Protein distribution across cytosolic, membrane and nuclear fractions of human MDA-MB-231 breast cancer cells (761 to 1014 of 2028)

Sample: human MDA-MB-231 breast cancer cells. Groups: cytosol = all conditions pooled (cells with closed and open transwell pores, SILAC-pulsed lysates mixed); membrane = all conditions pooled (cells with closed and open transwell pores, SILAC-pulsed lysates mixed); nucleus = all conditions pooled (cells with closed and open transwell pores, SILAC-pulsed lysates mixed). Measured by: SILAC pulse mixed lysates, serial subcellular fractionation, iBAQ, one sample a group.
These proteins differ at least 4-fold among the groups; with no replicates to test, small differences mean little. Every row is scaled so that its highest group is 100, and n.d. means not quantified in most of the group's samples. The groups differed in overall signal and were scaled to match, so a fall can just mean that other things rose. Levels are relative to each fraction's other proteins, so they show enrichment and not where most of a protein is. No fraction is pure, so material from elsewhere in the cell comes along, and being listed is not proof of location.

  Cysteine and histidine-rich domain-containing protein 1 (CHORDC1) [Q9UHD1]	cytosol = 100, membrane = 10, nucleus = 3
  Vacuolar protein sorting-associated protein 35 (VPS35) [Q96QK1]	cytosol = 100, membrane = 10, nucleus = 2
  Putative lipid scramblase CLPTM1 (CLPTM1) [O96005]	cytosol = 2, membrane = 100, nucleus = n.d.
  Transmembrane protein 43 (TMEM43) [Q9BTV4]	cytosol = 10, membrane = 57, nucleus = 100
  Aldehyde dehydrogenase X, mitochondrial (ALDH1B1) [P30837]	cytosol = 3, membrane = 100, nucleus = 2
  Heat shock protein 75 kDa, mitochondrial (TRAP1) [Q12931]	cytosol = 7, membrane = 100, nucleus = 4
  Protein PBDC1 (PBDC1) [Q9BVG4]	cytosol = 100, membrane = 3, nucleus = 24
  Nucleolar and coiled-body phosphoprotein 1 (NOLC1) [Q14978]	cytosol = <1, membrane = 20, nucleus = 100
  Eukaryotic translation initiation factor 4B (EIF4B) [P23588]	cytosol = 100, membrane = 85, nucleus = 22
  Sterol-4-alpha-carboxylate 3-dehydrogenase, decarboxylating (NSDHL) [Q15738]	cytosol = 2, membrane = 100, nucleus = 2
  Malectin (MLEC) [Q14165]	cytosol = 2, membrane = 100, nucleus = 13
  CYFIP-related Rac1 interactor B (CYRIB) [Q9NUQ9]	cytosol = 100, membrane = 49, nucleus = 4
  Large ribosomal subunit protein uL14m (MRPL14) [Q6P1L8]	cytosol = 2, membrane = 100, nucleus = 5
  Twinfilin-2 (TWF2) [Q6IBS0]	cytosol = 100, membrane = 19, nucleus = 26
  KRR1 small subunit processome component homolog (KRR1) [Q13601]	cytosol = <1, membrane = <1, nucleus = 100
  Lon protease homolog, mitochondrial (LONP1) [P36776]	cytosol = 9, membrane = 100, nucleus = 27
  Cytochrome c oxidase assembly factor 6 homolog (COA6) [Q5JTJ3]	cytosol = 3, membrane = 100, nucleus = 2
  Receptor expression-enhancing protein 5 (REEP5) [Q00765]	cytosol = 3, membrane = 100, nucleus = n.d.
  Integrin beta-4 (ITGB4) [P16144]	cytosol = 6, membrane = 100, nucleus = 14
  NADH dehydrogenase [ubiquinone] iron-sulfur protein 3, mitochondrial (NDUFS3) [O75489]	cytosol = 1, membrane = 100, nucleus = 33
  pre-rRNA 2'-O-ribose RNA methyltransferase FTSJ3 (FTSJ3) [Q8IY81]	cytosol = 2, membrane = 3, nucleus = 100
  26S proteasome non-ATPase regulatory subunit 1 (PSMD1) [Q99460]	cytosol = 100, membrane = 23, nucleus = 34
  Adenosine kinase (ADK) [P55263]	cytosol = 100, membrane = 7, nucleus = n.d.
  Ribose-phosphate pyrophosphokinase 1 (PRPS1) [P60891]	cytosol = 100, membrane = n.d., nucleus = 6
  S-formylglutathione hydrolase (ESD) [P10768]	cytosol = 100, membrane = 15, nucleus = n.d.
  High mobility group protein HMGI-C (HMGA2) [P52926]	cytosol = 2, membrane = 1, nucleus = 100
  MICOS complex subunit MIC26 (APOO) [Q9BUR5]	cytosol = n.d., membrane = 100, nucleus = 18
  Ribosome biogenesis protein BRX1 homolog (BRIX1) [Q8TDN6]	cytosol = <1, membrane = 2, nucleus = 100
  Retinol dehydrogenase 11 (RDH11) [Q8TC12]	cytosol = 4, membrane = 100, nucleus = 8
  Extended synaptotagmin-2 (ESYT2) [A0FGR8]	cytosol = 5, membrane = 100, nucleus = 31
  RNA-binding protein 39 (RBM39) [Q14498]	cytosol = 11, membrane = 19, nucleus = 100
  Large ribosomal subunit protein uL2m (MRPL2) [Q5T653]	cytosol = <1, membrane = 100, nucleus = 4
  Peptidyl-tRNA hydrolase 2, mitochondrial (PTRH2) [Q9Y3E5]	cytosol = 6, membrane = 49, nucleus = 100
  Transcription factor BTF3 (BTF3) [P20290]	cytosol = 100, membrane = 24, nucleus = 25
  Nuclear ubiquitous casein and cyclin-dependent kinase substrate 1 (NUCKS1) [Q9H1E3]	cytosol = 100, membrane = 24, nucleus = n.d.
  Trifunctional enzyme subunit alpha, mitochondrial (HADHA) [P40939]	cytosol = 10, membrane = 100, nucleus = 38
  Non-selective voltage-gated ion channel VDAC3 (VDAC3) [Q9Y277]	cytosol = 4, membrane = 100, nucleus = 10
  ER membrane protein complex subunit 5 (MMGT1) [Q8N4V1]	cytosol = 2, membrane = 26, nucleus = 100
  Large ribosomal subunit protein mL39 (MRPL39) [Q9NYK5]	cytosol = n.d., membrane = 100, nucleus = 4
  RNA transcription, translation and transport factor protein (RTRAF) [Q9Y224]	cytosol = 50, membrane = <1, nucleus = 100
  Importin-5 (IPO5) [O00410]	cytosol = 100, membrane = 4, nucleus = 70
  Trifunctional purine biosynthetic protein adenosine-3 (GART) [P22102]	cytosol = 100, membrane = 7, nucleus = 38
  Apoptotic chromatin condensation inducer in the nucleus (ACIN1) [Q9UKV3]	cytosol = 30, membrane = 20, nucleus = 100
  Reticulon-4 (RTN4) [Q9NQC3]	cytosol = 24, membrane = 100, nucleus = 2
  Vacuolar protein sorting-associated protein 26A (VPS26A) [O75436]	cytosol = 100, membrane = 12, nucleus = 12
  Glutaredoxin-3 (GLRX3) [O76003]	cytosol = 100, membrane = 6, nucleus = 33
  Caprin-1 (CAPRIN1) [Q14444]	cytosol = 76, membrane = 18, nucleus = 100
  U6 snRNA-associated Sm-like protein LSm8 (LSM8) [O95777]	cytosol = 40, membrane = 16, nucleus = 100
  Putative protein-lysine deacylase ABHD14B (ABHD14B) [Q96IU4]	cytosol = 100, membrane = 17, nucleus = n.d.
  Prefoldin subunit 6 (PFDN6) [O15212]	cytosol = 100, membrane = 95, nucleus = 4
  Microtubule-associated protein 4 (MAP4) [P27816]	cytosol = 100, membrane = 36, nucleus = 18
  Proteasome subunit beta type-7 (PSMB7) [Q99436]	cytosol = 100, membrane = 58, nucleus = 15
  Pinin (PNN) [Q9H307]	cytosol = <1, membrane = 4, nucleus = 100
  Glycogen phosphorylase, liver form (PYGL) [P06737]	cytosol = 100, membrane = 8, nucleus = <1
  Glyoxylate reductase/hydroxypyruvate reductase (GRHPR) [Q9UBQ7]	cytosol = 100, membrane = 33, nucleus = 4
  Alanine--tRNA ligase, cytoplasmic (AARS1) [P49588]	cytosol = 100, membrane = 2, nucleus = 3
  NFU1 iron-sulfur cluster scaffold homolog, mitochondrial (NFU1) [Q9UMS0]	cytosol = <1, membrane = 100, nucleus = n.d.
  Cysteine desulfurase (NFS1) [Q9Y697]	cytosol = <1, membrane = 100, nucleus = 2
  Hydroxysteroid dehydrogenase-like protein 2 (HSDL2) [Q6YN16]	cytosol = 1, membrane = 100, nucleus = 60
  Methylcrotonoyl-CoA carboxylase beta chain, mitochondrial (MCCC2) [Q9HCC0]	cytosol = 2, membrane = 100, nucleus = 1
  Guanine nucleotide-binding protein-like 3 (GNL3) [Q9BVP2]	cytosol = 4, membrane = 4, nucleus = 100
  SNW domain-containing protein 1 (SNW1) [Q13573]	cytosol = 5, membrane = 12, nucleus = 100
  Valine--tRNA ligase (VARS1) [P26640]	cytosol = 100, membrane = 22, nucleus = 40
  Kunitz-type protease inhibitor 2 (SPINT2) [O43291]	cytosol = n.d., membrane = 100, nucleus = 15
  Small acidic protein (SMAP) [O00193]	cytosol = 100, membrane = 45, nucleus = 2
  Cytidine deaminase (CDA) [P32320]	cytosol = 92, membrane = 100, nucleus = 2
  Nuclear autoantigenic sperm protein (NASP) [P49321]	cytosol = 90, membrane = 100, nucleus = 5
  Coatomer subunit beta' (COPB2) [P35606]	cytosol = 100, membrane = 33, nucleus = 20
  Pyruvate dehydrogenase protein X component, mitochondrial (PDHX) [O00330]	cytosol = 1, membrane = 100, nucleus = 4
  Transportin-1 (TNPO1) [Q92973]	cytosol = 100, membrane = 15, nucleus = 96
  Long-chain-fatty-acid--CoA ligase 4 (ACSL4) [O60488]	cytosol = 16, membrane = 100, nucleus = 51
  Acyl-coenzyme A thioesterase 2, mitochondrial (ACOT2) [P49753]	cytosol = 4, membrane = 100, nucleus = <1
  Vacuolar protein sorting-associated protein 29 (VPS29) [Q9UBQ0]	cytosol = 100, membrane = 2, nucleus = 3
  Asparagine synthetase [glutamine-hydrolyzing] (ASNS) [P08243]	cytosol = 100, membrane = 1, nucleus = 5
  Acylamino-acid-releasing enzyme (APEH) [P13798]	cytosol = 100, membrane = 19, nucleus = n.d.
  Opioid growth factor receptor (OGFR) [Q9NZT2]	cytosol = 100, membrane = 26, nucleus = 3
  Eukaryotic translation initiation factor 3 subunit C (EIF3C/EIF3CL) [Q99613]	cytosol = 100, membrane = 16, nucleus = 46
  V-type proton ATPase subunit E 1 (ATP6V1E1) [P36543]	cytosol = 18, membrane = 100, nucleus = 19
  Large ribosomal subunit protein uL13m (MRPL13) [Q9BYD1]	cytosol = 1, membrane = 100, nucleus = 4
  Cytosol aminopeptidase (LAP3) [P28838]	cytosol = 91, membrane = 100, nucleus = <1
  Acireductone dioxygenase (ADI1) [Q9BV57]	cytosol = 100, membrane = <1, nucleus = n.d.
  Bifunctional glutamate/proline--tRNA ligase (EPRS1) [P07814]	cytosol = 100, membrane = 23, nucleus = 24
  Trifunctional enzyme subunit beta, mitochondrial (HADHB) [P55084]	cytosol = 4, membrane = 100, nucleus = 52
  Large ribosomal subunit protein mL64 (GADD45GIP1) [Q8TAE8]	cytosol = n.d., membrane = 100, nucleus = 3
  Chromatin accessibility complex protein 1 (CHRAC1) [Q9NRG0]	cytosol = 10, membrane = 100, nucleus = 13
  Glyoxalase domain-containing protein 4 (GLOD4) [Q9HC38]	cytosol = 100, membrane = <1, nucleus = n.d.
  CAAX prenyl protease 1 homolog (ZMPSTE24) [O75844]	cytosol = 3, membrane = 100, nucleus = 3
  Surfeit locus protein 4 (SURF4) [O15260]	cytosol = 48, membrane = 100, nucleus = 12
  Mitochondrial import inner membrane translocase subunit Tim8 B (TIMM8B) [Q9Y5J9]	cytosol = n.d., membrane = 100, nucleus = 24
  Serine/threonine-protein phosphatase 2A activator (PTPA) [Q15257]	cytosol = 100, membrane = 3, nucleus = <1
  NADH dehydrogenase [ubiquinone] 1 alpha subcomplex assembly factor 2 (NDUFAF2) [Q8N183]	cytosol = 5, membrane = 100, nucleus = 50
  5'-3' exoribonuclease 2 (XRN2) [Q9H0D6]	cytosol = 5, membrane = 17, nucleus = 100
  Small ribosomal subunit protein uS14m (MRPS14) [O60783]	cytosol = <1, membrane = 100, nucleus = 8
  Eukaryotic translation initiation factor 3 subunit E (EIF3E) [P60228]	cytosol = 100, membrane = 21, nucleus = 42
  Band 4.1-like protein 2 (EPB41L2) [O43491]	cytosol = 8, membrane = 100, nucleus = 5
  Alpha-aminoadipic semialdehyde dehydrogenase (ALDH7A1) [P49419]	cytosol = 100, membrane = 40, nucleus = <1
  Glutamine amidotransferase-like class 1 domain-containing protein 3, mitochondrial (GATD3) [P0DPI2]	cytosol = 4, membrane = 100, nucleus = n.d.
  Cell cycle and apoptosis regulator protein 2 (CCAR2) [Q8N163]	cytosol = 8, membrane = 39, nucleus = 100
  Endophilin-B1 (SH3GLB1) [Q9Y371]	cytosol = 39, membrane = 100, nucleus = 14
  Aminopeptidase B (RNPEP) [Q9H4A4]	cytosol = 100, membrane = 6, nucleus = n.d.
  Multifunctional protein CAD (CAD) [P27708]	cytosol = 100, membrane = 15, nucleus = 25
  ATPase family AAA domain-containing protein 3A (ATAD3A) [Q9NVI7]	cytosol = 3, membrane = 66, nucleus = 100
  Type-1 angiotensin II receptor-associated protein (AGTRAP) [Q6RW13]	cytosol = 10, membrane = 100, nucleus = n.d.
  Microtubule-associated protein 1 light chain 3 beta (MAP1LC3B/MAP1LC3B2) [Q9GZQ8]	cytosol = 53, membrane = 100, nucleus = 10
  Prefoldin subunit 3 (VBP1) [P61758]	cytosol = 100, membrane = 21, nucleus = 10
  Carboxymethylenebutenolidase homolog (CMBL) [Q96DG6]	cytosol = 100, membrane = 4, nucleus = n.d.
  U4/U6 small nuclear ribonucleoprotein Prp31 (PRPF31) [Q8WWY3]	cytosol = 12, membrane = 18, nucleus = 100
  Isoleucine--tRNA ligase, cytoplasmic (IARS1) [P41252]	cytosol = 100, membrane = 19, nucleus = 20
  PRA1 family protein 3 (ARL6IP5) [O75915]	cytosol = 15, membrane = 98, nucleus = 100
  EH domain-containing protein 2 (EHD2) [Q9NZN4]	cytosol = 18, membrane = 19, nucleus = 100
  Microtubule-associated protein 1B (MAP1B) [P46821]	cytosol = 100, membrane = 17, nucleus = 25
  Serine/threonine-protein phosphatase 2A 55 kDa regulatory subunit B alpha isoform (PPP2R2A) [P63151]	cytosol = 100, membrane = 10, nucleus = 4
  Atlastin-3 (ATL3) [Q6DD88]	cytosol = 38, membrane = 100, nucleus = 8
  Regulator of G-protein signaling 10 (RGS10) [O43665]	cytosol = 100, membrane = 15, nucleus = n.d.
  Eukaryotic translation initiation factor 5 (EIF5) [P55010]	cytosol = 100, membrane = 21, nucleus = 12
  Gamma-interferon-inducible protein 16 (IFI16) [Q16666]	cytosol = 6, membrane = 2, nucleus = 100
  Eukaryotic translation initiation factor 3 subunit J (EIF3J) [O75822]	cytosol = 100, membrane = 53, nucleus = 13
  Plasma membrane calcium-transporting ATPase 1 (ATP2B1) [P20020]	cytosol = 8, membrane = 100, nucleus = 32
  Small glutamine-rich tetratricopeptide repeat-containing protein alpha (SGTA) [O43765]	cytosol = 100, membrane = 96, nucleus = 6
  Adenylate kinase 4, mitochondrial (AK4) [P27144]	cytosol = 4, membrane = 100, nucleus = <1
  Activator of 90 kDa heat shock protein ATPase homolog 1 (AHSA1) [O95433]	cytosol = 75, membrane = 13, nucleus = 100
  PAT complex subunit CCDC47 (CCDC47) [Q96A33]	cytosol = 8, membrane = 100, nucleus = 28
  Eukaryotic peptide chain release factor GTP-binding subunit ERF3A (GSPT1) [P15170]	cytosol = 100, membrane = 37, nucleus = 10
  Endophilin-B2 (SH3GLB2) [Q9NR46]	cytosol = 32, membrane = 100, nucleus = 22
  Eukaryotic peptide chain release factor subunit 1 (ETF1) [P62495]	cytosol = 100, membrane = 1, nucleus = 46
  Electron transfer flavoprotein subunit alpha, mitochondrial (ETFA) [P13804]	cytosol = 7, membrane = 100, nucleus = 3
  Ras-related protein Rab-23 (RAB23) [Q9ULC3]	cytosol = 11, membrane = 100, nucleus = 6
  Nucleolar protein 16 (NOP16) [Q9Y3C1]	cytosol = 4, membrane = 4, nucleus = 100
  ATP-dependent RNA helicase DDX39A (DDX39A) [O00148]	cytosol = 18, membrane = 35, nucleus = 100
  Retinoic acid-induced protein 3 (GPRC5A) [Q8NFJ5]	cytosol = 36, membrane = 100, nucleus = 8
  Casein kinase II subunit alpha (CSNK2A1) [P68400]	cytosol = 87, membrane = 22, nucleus = 100
  Creatine kinase B-type (CKB) [P12277]	cytosol = 100, membrane = 16, nucleus = <1
  Pyrroline-5-carboxylate reductase 1, mitochondrial (PYCR1) [P32322]	cytosol = 16, membrane = 63, nucleus = 100
  Leucine-rich repeat flightless-interacting protein 1 (LRRFIP1) [Q32MZ4]	cytosol = 100, membrane = 86, nucleus = 14
  Ubiquitin carboxyl-terminal hydrolase 5 (USP5) [P45974]	cytosol = 100, membrane = 25, nucleus = 28
  Very long chain fatty acid elongase 1 (ELOVL1) [Q9BW60]	cytosol = 13, membrane = 100, nucleus = 10
  LIM domain and actin-binding protein 1 (LIMA1) [Q9UHB6]	cytosol = 17, membrane = 11, nucleus = 100
  WD40 repeat-containing protein SMU1 (SMU1) [Q2TAY7]	cytosol = 2, membrane = 4, nucleus = 100
  Mitochondrial proton/calcium exchanger protein (LETM1) [O95202]	cytosol = 3, membrane = 100, nucleus = 26
  Tubulin beta-2A chain (TUBB2A) [Q13885]	cytosol = 100, membrane = 20, nucleus = 43
  Myelin basic protein (MBP) [P02686]	cytosol = 8, membrane = 100, nucleus = n.d.
  Nectin-2 (NECTIN2) [Q92692]	cytosol = 4, membrane = 100, nucleus = 5
  V-type proton ATPase subunit G 1 (ATP6V1G1) [O75348]	cytosol = 85, membrane = 100, nucleus = 20
  Chromobox protein homolog 1 (CBX1) [P83916]	cytosol = 16, membrane = 100, nucleus = 81
  Procollagen galactosyltransferase 1 (COLGALT1) [Q8NBJ5]	cytosol = 11, membrane = 100, nucleus = 59
  NADH dehydrogenase [ubiquinone] 1 subunit C2 (NDUFC2/NDUFC2-KCTD14) [O95298]	cytosol = n.d., membrane = 100, nucleus = 18
  Cleavage stimulation factor subunit 1 (CSTF1) [Q05048]	cytosol = 6, membrane = 2, nucleus = 100
  Delta(14)-sterol reductase LBR (LBR) [Q14739]	cytosol = 14, membrane = 28, nucleus = 100
  Syndecan-4 (SDC4) [P31431]	cytosol = 11, membrane = 100, nucleus = 20
  U4/U6.U5 tri-snRNP-associated protein 1 (SART1) [O43290]	cytosol = 4, membrane = 7, nucleus = 100
  Signal transducing adapter molecule 1 (STAM) [Q92783]	cytosol = 100, membrane = 5, nucleus = 2
  RNA cytidine acetyltransferase (NAT10) [Q9H0A0]	cytosol = 3, membrane = 2, nucleus = 100
  U3 small nucleolar RNA-interacting protein 2 (RRP9) [O43818]	cytosol = 4, membrane = <1, nucleus = 100
  Protein LSM12 (LSM12) [Q3MHD2]	cytosol = 19, membrane = 100, nucleus = 45
  Large ribosomal subunit protein uL11m (MRPL11) [Q9Y3B7]	cytosol = 4, membrane = 100, nucleus = 10
  GTP-binding protein 4 (GTPBP4) [Q9BZE4]	cytosol = 3, membrane = n.d., nucleus = 100
  U4/U6 small nuclear ribonucleoprotein Prp3 (PRPF3) [O43395]	cytosol = 3, membrane = 12, nucleus = 100
  Fatty acid CoA ligase Acsl3 (ACSL3) [O95573]	cytosol = 9, membrane = 100, nucleus = 57
  Lysine--tRNA ligase (KARS1) [Q15046]	cytosol = 100, membrane = 53, nucleus = 20
  Cdc42-interacting protein 4 (TRIP10) [Q15642]	cytosol = 100, membrane = 36, nucleus = 15
  Guanine nucleotide-binding protein subunit beta-4 (GNB4) [Q9HAV0]	cytosol = n.d., membrane = 100, nucleus = 4
  Galactokinase (GALK1) [P51570]	cytosol = 100, membrane = 8, nucleus = 4
  Exportin-1 (XPO1) [O14980]	cytosol = 100, membrane = 16, nucleus = 61
  Ras-related protein R-Ras2 (RRAS2) [P62070]	cytosol = 12, membrane = 100, nucleus = 8
  Adenylosuccinate lyase (ADSL) [P30566]	cytosol = 100, membrane = 16, nucleus = 6
  LEM domain-containing protein 2 (LEMD2) [Q8NC56]	cytosol = 4, membrane = 11, nucleus = 100
  26S proteasome non-ATPase regulatory subunit 5 (PSMD5) [Q16401]	cytosol = 100, membrane = 1, nucleus = 70
  Nucleobindin-2 (NUCB2) [P80303]	cytosol = 21, membrane = 100, nucleus = <1
  U5 small nuclear ribonucleoprotein 200 kDa helicase (SNRNP200) [O75643]	cytosol = 9, membrane = 5, nucleus = 100
  Uroporphyrinogen decarboxylase (UROD) [P06132]	cytosol = 100, membrane = 13, nucleus = n.d.
  2',5'-phosphodiesterase 12 (PDE12) [Q6L8Q7]	cytosol = 35, membrane = 100, nucleus = 3
  Delta-1-pyrroline-5-carboxylate synthase (ALDH18A1) [P54886]	cytosol = 6, membrane = 100, nucleus = 82
  CD9 antigen (CD9) [P21926]	cytosol = 100, membrane = 17, nucleus = 22
  Insulin-like growth factor-binding protein 4 (IGFBP4) [P22692]	cytosol = 3, membrane = 100, nucleus = n.d.
  Ribosyldihydronicotinamide dehydrogenase [quinone] (NQO2) [P16083]	cytosol = 100, membrane = 16, nucleus = n.d.
  Tricarboxylate transport protein, mitochondrial (SLC25A1) [P53007]	cytosol = 4, membrane = 100, nucleus = 44
  Cullin-associated NEDD8-dissociated protein 1 (CAND1) [Q86VP6]	cytosol = 100, membrane = 8, nucleus = 63
  Far upstream element-binding protein 3 (FUBP3) [Q96I24]	cytosol = 9, membrane = 13, nucleus = 100
  DnaJ homolog subfamily C member 8 (DNAJC8) [O75937]	cytosol = 100, membrane = 16, nucleus = 68
  N-alpha-acetyltransferase 50 (NAA50) [Q9GZZ1]	cytosol = 100, membrane = 30, nucleus = 3
  Cathepsin Z (CTSZ) [Q9UBR2]	cytosol = 19, membrane = 100, nucleus = n.d.
  ER membrane protein complex subunit 4 (EMC4) [Q5J8M3]	cytosol = 3, membrane = 100, nucleus = 5
  Phosphatidylinositol-3-phosphatase SAC1 (SACM1L) [Q9NTJ5]	cytosol = 5, membrane = 100, nucleus = 11
  Glutamine--tRNA ligase (QARS1) [P47897]	cytosol = 100, membrane = 14, nucleus = 19
  Probable ATP-dependent RNA helicase DDX27 (DDX27) [Q96GQ7]	cytosol = <1, membrane = <1, nucleus = 100
  Serine/threonine-protein phosphatase 2A 56 kDa regulatory subunit delta isoform (PPP2R5D) [Q14738]	cytosol = 99, membrane = 12, nucleus = 100
  Tumor protein D52 (TPD52) [P55327]	cytosol = 100, membrane = 7, nucleus = n.d.
  Prenylcysteine oxidase 1 (PCYOX1) [Q9UHG3]	cytosol = 7, membrane = 100, nucleus = 2
  Adapter molecule crk (CRK) [P46108]	cytosol = 100, membrane = 8, nucleus = n.d.
  Growth factor receptor-bound protein 2 (GRB2) [P62993]	cytosol = 100, membrane = 25, nucleus = <1
  CTP synthase 1 (CTPS1) [P17812]	cytosol = 100, membrane = 13, nucleus = 12
  Poliovirus receptor (PVR) [P15151]	cytosol = 4, membrane = 100, nucleus = 10
  Polymerase delta-interacting protein 3 (POLDIP3) [Q9BY77]	cytosol = 1, membrane = 12, nucleus = 100
  Probable ATP-dependent RNA helicase DDX47 (DDX47) [Q9H0S4]	cytosol = 1, membrane = 4, nucleus = 100
  Splicing factor 3B subunit 5 (SF3B5) [Q9BWJ5]	cytosol = n.d., membrane = 21, nucleus = 100
  SUN domain-containing protein 1 (SUN1) [O94901]	cytosol = 1, membrane = <1, nucleus = 100
  Acyl-coenzyme A thioesterase 13 (ACOT13) [Q9NPJ3]	cytosol = 5, membrane = 68, nucleus = 100
  Secretory carrier-associated membrane protein 1 (SCAMP1) [O15126]	cytosol = 10, membrane = 100, nucleus = 1
  Rap1 GTPase-GDP dissociation stimulator 1 (RAP1GDS1) [P52306]	cytosol = 100, membrane = 38, nucleus = 20
  Nucleoplasmin-3 (NPM3) [O75607]	cytosol = 24, membrane = 100, nucleus = 81
  PEST proteolytic signal-containing nuclear protein (PCNP) [Q8WW12]	cytosol = 100, membrane = 89, nucleus = 16
  Splicing factor 3A subunit 2 (SF3A2) [Q15428]	cytosol = n.d., membrane = 2, nucleus = 100
  N-acetyl-D-glucosamine kinase (NAGK) [Q9UJ70]	cytosol = 100, membrane = 2, nucleus = 2
  Protein phosphatase 3 catalytic subunit alpha (PPP3CA) [Q08209]	cytosol = 100, membrane = 45, nucleus = 7
  Enolase-phosphatase E1 (ENOPH1) [Q9UHY7]	cytosol = 100, membrane = 11, nucleus = 10
  Transcriptional coactivator YAP1 (YAP1) [P46937]	cytosol = 51, membrane = 100, nucleus = 2
  Polyglutamine-binding protein 1 (PQBP1) [O60828]	cytosol = 12, membrane = 32, nucleus = 100
  Dual specificity mitogen-activated protein kinase kinase 2 (MAP2K2) [P36507]	cytosol = 67, membrane = 21, nucleus = 100
  NADH dehydrogenase [ubiquinone] 1 alpha subcomplex subunit 8 (NDUFA8) [P51970]	cytosol = 9, membrane = 82, nucleus = 100
  UDP-glucose 4-epimerase (GALE) [Q14376]	cytosol = 100, membrane = 2, nucleus = 2
  Golgi reassembly-stacking protein 2 (GORASP2) [Q9H8Y8]	cytosol = 25, membrane = 100, nucleus = 7
  Medium-chain acyl-CoA ligase ACSF2, mitochondrial (ACSF2) [Q96CM8]	cytosol = 1, membrane = 100, nucleus = n.d.
  Serine/threonine-protein phosphatase 4 catalytic subunit (PPP4C) [P60510]	cytosol = 66, membrane = 100, nucleus = 19
  Complex III assembly factor LYRM7 (LYRM7) [Q5U5X0]	cytosol = 2, membrane = 100, nucleus = n.d.
  Dolichyl-diphosphooligosaccharide--protein glycosyltransferase 48 kDa subunit (DDOST) [P39656]	cytosol = 23, membrane = 93, nucleus = 100
  NADH dehydrogenase [ubiquinone] 1 alpha subcomplex subunit 5 (NDUFA5) [Q16718]	cytosol = 9, membrane = 38, nucleus = 100
  Zinc finger RNA-binding protein (ZFR) [Q96KR1]	cytosol = 2, membrane = <1, nucleus = 100
  Mitogen-activated protein kinase 14 (MAPK14) [Q16539]	cytosol = 100, membrane = 7, nucleus = 12
  Ubiquitin-like protein ISG15 (ISG15) [P05161]	cytosol = 100, membrane = 7, nucleus = 5
  Centromere protein V (CENPV) [Q7Z7K6]	cytosol = n.d., membrane = 2, nucleus = 100
  Large ribosomal subunit protein bL21m (MRPL21) [Q7Z2W9]	cytosol = <1, membrane = 100, nucleus = <1
  Pre-mRNA-processing-splicing factor 8 (PRPF8) [Q6P2Q9]	cytosol = 5, membrane = 3, nucleus = 100
  Mitochondrial import inner membrane translocase subunit TIM44 (TIMM44) [O43615]	cytosol = 7, membrane = 100, nucleus = 16
  Heterogeneous nuclear ribonucleoprotein H2 (HNRNPH2) [P55795]	cytosol = 8, membrane = 1, nucleus = 100
  Polymerase delta-interacting protein 2 (POLDIP2) [Q9Y2S7]	cytosol = 2, membrane = 100, nucleus = 10
  Gamma-glutamylcyclotransferase (GGCT) [O75223]	cytosol = 100, membrane = 3, nucleus = n.d.
  Transcription elongation regulator 1 (TCERG1) [O14776]	cytosol = 3, membrane = 7, nucleus = 100
  E3 ubiquitin-protein ligase RNF126 (RNF126) [Q9BV68]	cytosol = 16, membrane = 100, nucleus = 18
  Dynamin-binding protein (DNMBP) [Q6XZF7]	cytosol = 4, membrane = 12, nucleus = 100
  Carbonyl reductase [NADPH] 3 (CBR3) [O75828]	cytosol = 100, membrane = 5, nucleus = n.d.
  Ras-related protein Ral-A (RALA) [P11233]	cytosol = 11, membrane = 100, nucleus = 47
  UDP-N-acetylhexosamine pyrophosphorylase (UAP1) [Q16222]	cytosol = 100, membrane = 3, nucleus = <1
  Proliferation marker protein Ki-67 (MKI67) [P46013]	cytosol = 2, membrane = <1, nucleus = 100
  Cell division cycle and apoptosis regulator protein 1 (CCAR1) [Q8IX12]	cytosol = <1, membrane = 1, nucleus = 100
  Integrin alpha-6 (ITGA6) [P23229]	cytosol = 9, membrane = 100, nucleus = 15
  Mitochondrial import inner membrane translocase subunit Tim29 (TIMM29) [Q9BSF4]	cytosol = n.d., membrane = 100, nucleus = 6
  Methionine adenosyltransferase 2 subunit beta (MAT2B) [Q9NZL9]	cytosol = 100, membrane = 46, nucleus = 16
  Large ribosomal subunit protein mL46 (MRPL46) [Q9H2W6]	cytosol = <1, membrane = 100, nucleus = 3
  Adenosine 3'-phospho 5'-phosphosulfate transporter 1 (SLC35B2) [Q8TB61]	cytosol = 7, membrane = 100, nucleus = 20
  Nuclear pore complex protein Nup93 (NUP93) [Q8N1F7]	cytosol = 11, membrane = 75, nucleus = 100
  Electrogenic aspartate/glutamate antiporter SLC25A13, mitochondrial (SLC25A13) [Q9UJS0]	cytosol = 1, membrane = 100, nucleus = 9
  mRNA export factor RAE1 (RAE1) [P78406]	cytosol = 9, membrane = 23, nucleus = 100
  ADP-ribosylation factor-like protein 8A (ARL8A) [Q96BM9]	cytosol = 7, membrane = 100, nucleus = 4
  Eukaryotic translation initiation factor 4E (EIF4E) [P06730]	cytosol = 100, membrane = 3, nucleus = 47
  Na(+)/H(+) exchange regulatory cofactor NHE-RF1 (NHERF1) [O14745]	cytosol = 86, membrane = 100, nucleus = 14
  Cysteine--tRNA ligase, cytoplasmic (CARS1) [P49589]	cytosol = 100, membrane = 24, nucleus = 3
  Myb-binding protein 1A (MYBBP1A) [Q9BQG0]	cytosol = 2, membrane = n.d., nucleus = 100
  3-hydroxyisobutyrate dehydrogenase, mitochondrial (HIBADH) [P31937]	cytosol = 4, membrane = 100, nucleus = <1
  Synaptosomal-associated protein 29 (SNAP29) [O95721]	cytosol = 13, membrane = 100, nucleus = n.d.
  Pseudouridine-5'-phosphatase (PUDP) [Q08623]	cytosol = 100, membrane = n.d., nucleus = <1
  Dynamin-2 (DNM2) [P50570]	cytosol = 38, membrane = 12, nucleus = 100
  Alkyldihydroxyacetonephosphate synthase, peroxisomal (AGPS) [O00116]	cytosol = 19, membrane = 100, nucleus = 81
  Ras-related C3 botulinum toxin substrate 1 (RAC1/RAC3) [P63000]	cytosol = 100, membrane = 14, nucleus = 77
  3-hydroxyisobutyryl-CoA hydrolase, mitochondrial (HIBCH) [Q6NVY1]	cytosol = 2, membrane = 100, nucleus = 1